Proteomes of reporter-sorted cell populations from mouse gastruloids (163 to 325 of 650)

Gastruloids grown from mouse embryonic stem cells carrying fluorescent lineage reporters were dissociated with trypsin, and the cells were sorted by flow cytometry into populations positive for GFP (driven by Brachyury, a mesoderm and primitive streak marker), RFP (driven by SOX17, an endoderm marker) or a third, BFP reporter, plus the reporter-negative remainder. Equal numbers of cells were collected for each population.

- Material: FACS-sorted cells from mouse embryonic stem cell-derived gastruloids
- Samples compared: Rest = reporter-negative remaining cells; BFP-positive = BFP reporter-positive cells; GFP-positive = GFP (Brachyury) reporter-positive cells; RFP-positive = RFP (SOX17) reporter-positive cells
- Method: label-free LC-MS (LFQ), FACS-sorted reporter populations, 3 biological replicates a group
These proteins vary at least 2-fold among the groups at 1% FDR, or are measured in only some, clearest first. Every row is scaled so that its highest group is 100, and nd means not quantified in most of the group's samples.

Gene,Rest,BFP-positive,GFP-positive,RFP-positive
Ostf1,nd,100,23,nd
Npc1,31,31,36,100
Amt,37,100,31,31
Iqgap3,34,100,26,24
Gstp1,25,100,28,33
Glb1,25,50,41,100
Nt5dc2,92,37,100,92
Pea15,34,18,48,100
Tns3,37,100,45,27
Rap1gds1,87,33,68,100
Jmjd1c,17,100,22,nd
Anxa7,35,100,41,59
Ogfr,91,34,100,74
Gnpda1,32,100,46,53
Fabp7,100,nd,27,nd
Cul4a,85,31,80,100
Rbpj,34,100,35,38
Setx,47,100,42,24
Ssbp3,100,28,67,66
Clic1,78,35,77,100
Mta3,32,100,33,44
Epb41l3,44,29,57,100
Dock11,53,35,100,92
Bcas3,21,100,33,46
Gclm,36,100,37,35
Gtf2i,100,44,92,77
Sh3bgrl,100,26,59,35
Acp2,56,33,74,100
Dcxr,93,34,93,100
Rdh11,47,32,51,100
Ptprk,nd,nd,27,100
Ada,52,34,100,51
Niban2,18,49,31,100
Soat1,96,38,79,100
Bpnt1,41,100,38,38
Ldha,49,45,68,100
Vim,72,40,100,53
Hmgn2,34,25,49,100
Sod2,34,100,38,33
Basp1,89,37,75,100
Zscan21,25,100,54,42
Cxadr,71,31,66,100
Eras,23,69,20,100
Apobec3,30,100,31,33
Lin28b,100,21,88,53
Prkar2a,100,39,100,47
Cgn,24,71,37,100
Tpd52,51,100,36,48
Myo1b,40,53,47,100
Pdcd4,41,38,57,100
Nufip2,57,100,45,40
Ptbp2,100,39,86,66
Tst,19,100,nd,nd
Ca2,35,41,50,100
Acadm,36,100,42,56
Col18a1,51,100,37,76
Cpd,86,32,100,98
Kdm3a,42,100,40,45
Ddah2,61,39,56,100
Gap43,100,26,65,nd
Stx7,34,32,33,100
Kdm5b,32,100,33,41
Pctp,54,31,61,100
Diaph1,40,100,45,51
Lamp2,59,37,76,100
Tes,42,33,53,100
Mfge8,24,32,41,100
Dnajb6,39,100,37,36
Uap1l1,37,70,59,100
Fhl1,85,36,63,100
Aldh2,39,100,69,86
Gja1,100,34,58,43
Dnajc10,79,39,68,100
Hsp90aa1,42,100,45,42
Hp1bp3,100,36,100,64
Ugdh,41,100,42,68
Ecpas,96,43,100,81
Ldb1,93,36,84,100
Tspan6,66,31,59,100
Twf2,39,100,35,47
Pipox,52,100,49,36
Dbp,100,55,40,21
Helz,42,100,49,43
Gsta4,37,100,40,39
Impa2,nd,100,34,31
Jpt2,100,72,62,34
Rrn3,29,100,35,37
Rcc2,62,100,66,47
Hpcal1,98,30,74,100
Tfe3,52,100,25,38
Ergic1,66,40,91,100
Rps6ka3,80,41,88,100
Myl12b/Myl9,99,39,91,100
Mthfd2,97,100,82,33
Igf2bp2,71,69,44,100
Mtco1,30,73,100,90
Txlng,61,100,53,33
Phf6,100,40,75,60
Lamb1,54,31,66,100
Bag3,43,100,34,22
Gtse1,54,100,54,35
Msh2,53,100,53,48
Esco2,nd,100,25,24
Camsap3,43,100,38,81
Aldh18a1,89,45,94,100
Asah1,40,52,52,100
Sorl1,nd,27,nd,100
Hmg20a,85,39,90,100
Cdh1,nd,100,35,98
Gldc,47,89,52,100
Blvrb,33,100,38,60
Cstb,36,100,31,95
Lasp1,46,100,46,35
Sbno1,66,100,47,38
Mogs,92,39,100,99
Kdelr1/Kdelr2,60,34,70,100
Cpne1,62,39,69,100
Fth1,45,100,34,52
Tmx1,86,38,100,85
Cisd1,38,100,48,39
Akap1,62,100,64,39
Rdx,52,42,47,100
Jup,27,61,33,100
Prdx2,91,47,82,100
Gnas,71,37,100,100
Znf428,42,100,52,33
P4ha1,48,40,43,100
Dnajc21,31,100,27,44
Znf326,100,39,79,73
Epb41,100,43,92,84
Tuba4a,32,100,40,47
Vezf1,100,30,81,54
Espl1,41,100,51,34
Prom1,89,24,100,56
Bin1,76,34,100,94
Cacybp,44,100,62,53
Mpp1,36,100,41,50
Mest,100,29,46,64
Dnmt3a,43,100,56,46
Acaa1a/Acaa1b,44,65,49,100
Acsl1,33,100,36,56
Plin3,43,100,49,69
Slc25a10,88,37,97,100
Fam169a,58,100,68,39
Mtf2,41,100,39,46
Morc3,48,100,44,47
Pak1,100,78,68,43
Lrpap1,50,100,44,90
Trip12,48,100,47,59
Vamp3,100,43,75,67
Cpped1,87,34,72,100
Cpox,41,74,56,100
Inppl1,59,43,52,100
Castor1,24,100,39,29
Lactb2,42,100,51,52
Pyst3,nd,70,34,100
Kat7,41,100,50,46
Esyt1,50,34,35,100
Lrba,63,35,66,100
Pcbp4,100,41,98,94
Gabarapl2,60,100,27,40
Tefm,41,100,44,42
Aebp2,nd,100,39,30